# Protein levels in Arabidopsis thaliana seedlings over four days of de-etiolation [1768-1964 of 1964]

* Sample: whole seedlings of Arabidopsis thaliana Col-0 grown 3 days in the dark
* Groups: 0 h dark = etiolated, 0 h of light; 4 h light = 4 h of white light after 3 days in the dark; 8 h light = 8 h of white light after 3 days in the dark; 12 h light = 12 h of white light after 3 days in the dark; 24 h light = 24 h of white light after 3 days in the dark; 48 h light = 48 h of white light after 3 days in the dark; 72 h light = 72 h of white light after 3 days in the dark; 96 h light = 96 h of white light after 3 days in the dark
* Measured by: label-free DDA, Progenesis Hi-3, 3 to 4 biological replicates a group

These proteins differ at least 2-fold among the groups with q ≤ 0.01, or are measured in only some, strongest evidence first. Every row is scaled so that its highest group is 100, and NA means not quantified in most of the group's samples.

gene_name,description,0 h dark,4 h light,8 h light,12 h light,24 h light,48 h light,72 h light,96 h light
DHDPS2/DHDPS1,"4-hydroxy-tetrahydrodipicolinate synthase 2, chloroplastic",49,59,58,63,81,94,100,49
HHT1,Omega-hydroxypalmitate O-feruloyl transferase,43,62,71,96,100,64,50,52
At3g10130,"Heme-binding-like protein At3g10130, chloroplastic",40,43,50,67,62,49,89,100
SRC2,Protein SRC2 homolog,100,94,80,76,81,65,53,47
CPL1,RNA polymerase II C-terminal domain phosphatase-like 1,100,81,62,68,52,56,34,35
At1g80480,CobW C-terminal domain-containing protein,50,50,54,59,85,100,83,94
RGLG2,E3 ubiquitin-protein ligase RGLG2,91,91,90,88,100,87,64,38
LRR1,Leucine-rich repeat protein 1,98,80,100,87,63,59,47,40
AT3G50590.1,,63,56,49,52,43,58,70,100
TUBB9,Tubulin beta-9 chain,100,86,83,78,53,50,63,75
At1g29530,At1g29530,46,41,37,43,69,63,90,100
AT5G17070.1,,100,90,90,73,59,37,42,46
PEX11D,Peroxisomal membrane protein 11D,41,50,44,60,49,62,88,100
RGLG1,E3 ubiquitin-protein ligase RGLG1,76,98,100,70,96,76,54,47
At1g21440,At1g21440,52,47,47,58,73,82,82,100
At4g15545,Uncharacterized protein At4g15545,46,48,56,51,79,100,91,93
SCPL44,Serine carboxypeptidase-like 44,88,100,68,68,41,37,32,34
RABE1C,Ras-related protein RABE1c,100,97,87,93,70,68,64,42
AT3G49990.1,,40,32,34,50,33,40,69,100
At1g65010,"Putative WEB family protein At1g65010, chloroplastic",94,89,100,77,54,57,48,55
AT1G04530.1,,55,50,47,46,58,79,99,100
At5g15610,Uncharacterized protein At5g15610,46,65,55,57,47,68,83,100
At1g27530,Ubiquitin-fold modifier-conjugating enzyme 1,100,73,86,99,60,35,35,33
XTH23,Probable xyloglucan endotransglucosylase/hydrolase protein 23,100,94,89,62,37,41,44,63
CLB,Calcium-dependent lipid-binding protein,100,89,96,95,79,34,81,63
PPT1,"Phosphoenolpyruvate/phosphate translocator 1, chloroplastic",48,51,48,56,44,55,100,93
NADP-ME1,NADP-dependent malic enzyme 1,100,83,95,86,77,72,67,50
At4g38890,tRNA-dihydrouridine(47) synthase [NAD(P)(+)]-like,100,78,93,85,67,72,39,42
PYL1,Abscisic acid receptor PYL1,52,54,48,54,80,100,89,94
SMD3B/At1g20600,Small nuclear ribonucleoprotein SmD3b,90,82,86,100,68,47,54,40
CAR10,Protein C2-DOMAIN ABA-RELATED 10,86,100,85,90,68,55,83,39
VTI12,Vesicle transport v-SNARE 12,99,97,89,100,70,42,73,54
At1g23750,F5O8.30 protein,100,95,97,89,88,40,43,55
PYRE-F/At1g12775,Uridine 5'-monophosphate synthase,47,48,47,47,47,57,52,100
NIFU4,"NifU-like protein 4, mitochondrial",71,75,100,78,85,93,66,46
SCAMP3,Secretory carrier-associated membrane protein 3,100,86,82,83,64,48,57,56
BGAL10,Beta-galactosidase 10,89,90,100,70,92,69,60,45
APF2,Aspartyl protease family protein 2,74,82,100,82,81,69,33,44
At5g15810,tRNA (guanine(26)-N(2))-dimethyltransferase 1,60,61,57,58,39,72,85,100
PAT1,Protein PAT1 homolog,47,50,47,54,59,97,100,80
CPSF160,Cleavage and polyadenylation specificity factor subunit 1,99,97,90,100,72,65,57,39
At3g20370,TRAF-like family protein,43,49,50,54,64,77,100,89
At3g54760,Dentin sialophosphoprotein-like protein,99,81,100,94,82,33,87,93
CYCT1-5,Cyclin-T1-5,63,45,51,100,42,34,42,42
At1g33040,Nascent polypeptide-associated complex subunit alpha-like protein 5,49,52,64,64,81,69,94,100
AT3G11450.1,,44,62,82,61,73,82,65,100
ARR18/ARR11/ARR14/…,Two-component response regulator ARR18,35,53,45,59,61,63,100,87
At1g71950,Inhibitor I9 domain-containing protein,100,95,95,99,87,65,41,63
RPP1C,Large ribosomal subunit protein P1y,50,51,54,46,56,67,85,100
TIC100,Protein TIC 100,54,48,57,59,84,100,97,96
CAND1,Cullin-associated NEDD8-dissociated protein 1,100,92,70,71,51,47,58,55
At1g61690,At1g61690,71,66,84,76,65,100,41,48
TMN8,Transmembrane 9 superfamily member 8,87,100,78,83,62,52,48,50
At1g78860,EP1-like glycoprotein 4,100,80,73,89,75,63,61,46
ERD14,Dehydrin ERD14,82,83,91,100,100,37,73,77
PP2AB2,Serine/threonine protein phosphatase 2A 55 kDa regulatory subunit B beta isoform,100,62,61,60,42,43,47,40
GLU2,"Ferredoxin-dependent glutamate synthase 2, chloroplastic",50,47,46,47,51,57,100,68
PP2AA1,Serine/threonine-protein phosphatase 2A 65 kDa regulatory subunit A alpha isoform,74,100,77,75,53,49,85,98
PAP2,Probable inactive purple acid phosphatase 2,70,77,73,80,83,100,48,58
WAT1,Protein WALLS ARE THIN 1,100,86,50,73,39,38,34,43
NUP214,Nuclear pore complex protein NUP214,100,88,94,74,69,55,39,49
At5g46070,Uncharacterized protein At5g46070,37,57,65,60,100,74,56,51
4CLL7,4-coumarate--CoA ligase-like 7,91,90,90,100,79,46,69,70
CPK9/CPK19,Calcium-dependent protein kinase 9,100,93,93,89,78,71,55,48
SMT3,24-methylenesterol C-methyltransferase 3,95,100,95,84,44,42,52,52
AVPL1/AVPL2,Pyrophosphate-energized membrane proton pump 2,68,86,65,69,49,37,58,100
RPL8A,Large ribosomal subunit protein uL2z,56,67,61,65,78,100,43,41
DEK2,DEK domain-containing chromatin-associated protein 2,100,78,83,90,54,49,62,58
TFCA,Tubulin-folding cofactor A,86,81,89,100,77,38,80,87
At3g62370,AT3G62370 protein,89,100,78,73,69,50,42,38
AGD5,ADP-ribosylation factor GTPase-activating protein AGD5,99,100,82,100,83,42,76,78
AATP1,"ADP,ATP carrier protein 1, chloroplastic",42,61,61,66,86,100,73,84
At3g21400,"Dynein beta chain, ciliary protein",100,95,90,95,85,39,79,92
PSRP2,Small ribosomal subunit protein cS22,52,52,70,65,95,49,85,100
RAD23A,Probable ubiquitin receptor RAD23a,96,100,96,95,72,39,60,66
At5g65910,BSD domain-containing protein,100,77,75,73,53,45,45,52
URH2,Probable uridine nucleosidase 2,100,59,85,61,52,56,36,46
VAMP721,Vesicle-associated membrane protein 721,81,83,84,100,69,50,43,57
At5g11680,Classical AGP protein,100,75,84,93,75,58,49,50
ACLA-3,ATP-citrate synthase alpha chain protein 3,48,44,38,49,46,56,100,74
At1g62020,Coatomer subunit alpha-1,93,100,71,81,55,50,43,52
CLPR4,"ATP-dependent Clp protease proteolytic subunit-related protein 4, chloroplastic",72,66,100,70,58,56,48,43
CYP73A5/CYP76C1,Trans-cinnamate 4-monooxygenase,52,50,44,59,60,71,65,100
AT5G17910.1,,100,86,82,98,64,93,43,41
AT3G18035.1,,100,87,99,88,91,79,35,75
IPS1,Inositol-3-phosphate synthase isozyme 1,87,91,100,74,44,37,71,94
CPN10,"10 kDa chaperonin, mitochondrial",100,66,84,86,61,50,49,50
RPL19A,Large ribosomal subunit protein eL19x,43,57,53,56,68,96,100,85
YIP4B,Protein YIP4b,72,69,44,42,43,54,92,100
MBD10,Methyl-CpG-binding domain-containing protein 10,49,52,66,71,79,56,89,100
XCP2,Cysteine protease XCP2,90,88,100,92,68,58,41,48
At3g17770,At3g17770,93,79,100,73,84,80,50,46
At2g38770,Uncharacterized protein At2g38770,66,58,44,59,56,63,100,94
VPS26B,Vacuolar protein sorting-associated protein 26B,81,100,81,86,68,51,43,44
At5g22580,Stress-response A/B barrel domain-containing protein At5g22580,98,100,95,86,88,63,49,50
DRP1A,Phragmoplastin DRP1A,100,85,72,74,63,55,63,48
At3g49470,Nascent polypeptide-associated complex subunit alpha-like protein 2,48,51,54,56,75,100,74,80
PER21,Peroxidase 21,87,84,80,92,100,78,57,49
AT5G51410.1,,68,84,97,100,69,41,46,50
At2g20940,DUF1279 domain-containing protein,100,88,78,80,62,41,41,47
At1g11820,"Glucan endo-1,3-beta-glucosidase 1",49,47,57,54,83,94,84,100
CESA1,Cellulose synthase A catalytic subunit 1 [UDP-forming],83,98,90,100,56,47,40,59
AT4G34930.1,,42,48,48,50,75,77,100,97
LYK3,LysM domain receptor-like kinase 3,92,100,70,75,47,54,41,37
RPL24A/RPL24B,Large ribosomal subunit protein eL24z,48,62,52,62,77,100,91,74
BGLU46,Beta-glucosidase 46,73,75,75,90,100,81,62,50
At2g30105,LRR repeats and ubiquitin-like domain-containing protein At2g30105,100,100,74,85,67,39,62,61
At3g04830,ER membrane protein complex subunit 2,100,75,69,49,64,71,40,62
At1g03900,Uncharacterized protein At1g03900,70,100,73,99,61,39,53,54
At5g07830,Heparanase-like protein 1,91,85,100,76,67,62,53,48
At5g13360,Auxin-responsive GH3 family protein,100,83,69,77,72,70,56,42
GRXS16,"Bifunctional monothiol glutaredoxin-S16, chloroplastic",45,47,63,62,95,100,74,67
EXO84B,Exocyst complex component EXO84B,74,96,78,100,45,39,43,57
At3g22850,(thale cress) hypothetical protein,50,59,57,60,49,59,72,100
ABCB4/ABCB21/ABCB3/…,ABC transporter B family member 4,84,100,93,93,68,51,58,46
At1g64650,Molybdate-anion transporter,64,73,66,66,47,38,53,100
AAC3,"ADP,ATP carrier protein 3, mitochondrial",77,86,85,100,77,62,50,47
EXL4,Protein EXORDIUM-like 4,97,100,79,93,87,76,68,49
SKP1A,SKP1-like protein 1A,95,95,89,100,81,39,85,81
PAO5,Probable polyamine oxidase 5,63,39,59,51,74,78,100,97
At5g02890,HXXXD-type acyl-transferase family protein,40,44,58,74,84,100,84,69
RIN4,RPM1-interacting protein 4,50,54,58,65,68,45,85,100
IREH1,Probable serine/threonine protein kinase IREH1,100,94,83,88,53,38,87,63
At5g20400,(thale cress) hypothetical protein,98,89,82,100,52,54,75,48
CLC2,Clathrin light chain 2,78,77,68,75,77,48,82,100
TET3,Tetraspanin-3,48,58,50,55,78,100,81,79
PCAP2,Plasma membrane-associated cation-binding protein 2,100,100,83,88,93,72,53,48
GDPDL3,Glycerophosphodiester phosphodiesterase GDPDL3,47,100,87,87,76,74,51,48
TIC40,"Protein TIC 40, chloroplastic",50,48,58,60,79,94,84,100
AT5G43960.1,,100,67,79,70,63,41,55,91
CYP18-2,Peptidyl-prolyl cis-trans isomerase CYP18-2,100,83,97,83,81,46,66,45
CID3,Polyadenylate-binding protein-interacting protein 3,99,80,100,85,91,47,54,53
PREP2,"Presequence protease 2, chloroplastic/mitochondrial",49,52,68,56,94,84,84,100
At2g03640,At2g03640,60,66,79,67,65,41,75,100
At5g19860,Uncharacterized protein,78,87,90,100,90,78,60,46
SFP1,Sugar transporter ERD6-like 17,39,64,64,88,99,100,64,56
RPS9M,Small ribosomal subunit protein uS9m,100,82,70,85,62,44,63,47
At2g44710,RNA-binding (RRM/RBD/RNP motifs) family protein,85,81,100,99,80,52,41,43
VPS45,Vacuolar protein sorting-associated protein 45 homolog,100,94,66,93,75,53,44,52
PAPP5,Serine/threonine-protein phosphatase 5,47,51,51,49,74,100,72,61
MLP329,MLP-like protein 329,41,51,48,59,63,57,86,100
At4g12130,"Putative transferase At4g12130, mitochondrial",94,96,100,74,87,93,58,49
At3g01590,glucose-6-phosphate 1-epimerase,99,79,92,100,76,76,70,43
FDH/HIC/KCS14,3-ketoacyl-CoA synthase 10,75,67,64,58,47,44,89,100
At5g49930,Uncharacterized protein At5g49930,91,100,86,99,76,67,70,50
AT5G35430.1,,44,53,51,50,81,79,80,100
At2g40730,CTEXP,100,78,65,64,54,46,50,43
GMII,Alpha-mannosidase 2,91,90,100,73,58,52,49,47
GAT1,"Thioredoxin M3, chloroplastic",100,91,91,80,68,67,52,46
SDP6,"Glycerol-3-phosphate dehydrogenase SDP6, mitochondrial",99,100,82,84,72,54,57,46
At1g73230,Nascent polypeptide-associated complex subunit beta,86,83,100,96,94,94,58,48
At4g17470,Alpha/beta-Hydrolases superfamily protein,63,72,84,92,100,55,51,44
PEP,RNA-binding KH domain-containing protein PEPPER,67,47,53,45,49,67,77,100
ECI2,"Enoyl-CoA delta isomerase 2, peroxisomal",82,85,90,89,66,100,48,44
CPX1,"Coproporphyrinogen-III oxidase 1, chloroplastic",48,46,49,61,64,81,100,98
At4g13360,"3-hydroxyisobutyryl-CoA hydrolase-like protein 3, mitochondrial",98,91,100,100,84,46,47,50
BGLU15/BGLU14/BGLU13,Beta-glucosidase 15,56,100,84,91,78,68,44,42
YMF19,ATP synthase protein YMF19,100,100,65,81,55,47,53,53
At4g30140,GDSL esterase/lipase At4g30140,71,66,62,66,62,66,46,100
PTAC10,Protein PLASTID TRANSCRIPTIONALLY ACTIVE 10,48,55,75,68,100,96,79,73
At1g05720,Selenoprotein F,100,71,77,75,54,55,44,44
At1g14300,Protein HGH1 homolog,55,52,60,62,47,61,87,100
TRS130,Trafficking protein particle complex II-specific subunit 130 homolog,66,87,63,100,66,42,51,59
NUDT20,"Nudix hydrolase 20, chloroplastic",49,56,46,54,84,91,100,63
BIG5,Brefeldin A-inhibited guanine nucleotide-exchange protein 5,100,76,78,79,64,44,65,64
PDR2,Probable manganese-transporting ATPase PDR2,81,100,84,86,72,46,80,71
At3g01520,Universal stress protein A-like protein,90,82,82,100,74,61,55,43
PAL4,Phenylalanine ammonia-lyase 4,47,73,67,100,70,62,47,58
GSTF6,Glutathione S-transferase F6,50,45,51,61,54,71,79,100
RPL23A,Large ribosomal subunit protein uL14x/uL14z/uL14y,47,65,60,61,74,90,100,95
At5g46580,"Pentatricopeptide repeat-containing protein At5g46580, chloroplastic",98,82,78,100,64,51,58,49
NTMC2T6.1,C2 domain-containing protein At1g53590,66,80,98,100,85,46,60,46
SE,Serrate RNA effector molecule,83,90,100,98,83,60,63,50
CEQORH,Chloroplast envelope quinone oxidoreductase homolog,49,54,67,54,75,97,100,92
LYSA1/LYSA2,"Diaminopimelate decarboxylase 1, chloroplastic",48,63,53,56,59,64,78,100
TSA1,"Tryptophan synthase alpha chain, chloroplastic",45,55,91,66,93,100,87,82
COR47,Dehydrin COR47,57,66,72,87,100,66,55,46
ARAC4/ARAC5,Rac-like GTP-binding protein ARAC4,100,99,83,69,72,62,51,44
NUP58,Nuclear pore complex protein NUP58,100,80,77,91,63,55,47,52
EMB514,Protein EMBRYO DEFECTIVE 514,91,78,87,98,76,100,49,50
PVA13,Vesicle-associated protein 1-3,100,100,94,83,66,60,47,57
AT5G54100.1,,94,100,89,91,83,48,76,62
RPS14B,Small ribosomal subunit protein uS11y,49,59,61,60,67,88,91,100
TOM2A,Tobamovirus multiplication protein 2A,50,54,50,58,50,80,72,100
PME17,Probable pectinesterase/pectinesterase inhibitor 17,100,78,59,77,78,56,66,48
CDKA-1,Cyclin-dependent kinase A-1,98,59,70,46,53,62,74,100
FIM5/FIM1/FIM2,Fimbrin-5,100,92,96,80,66,49,51,52
At1g11360,UspA domain-containing protein,100,76,72,84,73,62,58,50
PP2AA2,Serine/threonine-protein phosphatase 2A 65 kDa regulatory subunit A beta isoform,48,57,55,58,51,67,82,100
DABB1,Stress-response A/B barrel domain-containing protein DABB1,61,47,73,70,74,69,87,100
AT5G42090.1,,70,100,80,48,59,58,52,49
SYP132,Syntaxin-132,80,49,62,69,63,52,100,98
MSR2,Protein MANNAN SYNTHESIS-RELATED 2,100,73,77,75,63,61,51,50
At1g29880,"Glycine--tRNA ligase, mitochondrial 1",66,64,73,67,76,50,92,100
Mge1,"GrpE protein homolog 1, mitochondrial",86,77,100,70,50,49,53,51
At2g04650,Uncharacterized protein,60,72,50,63,69,87,100,91
TIC,Protein TIME FOR COFFEE,68,52,50,60,56,75,100,82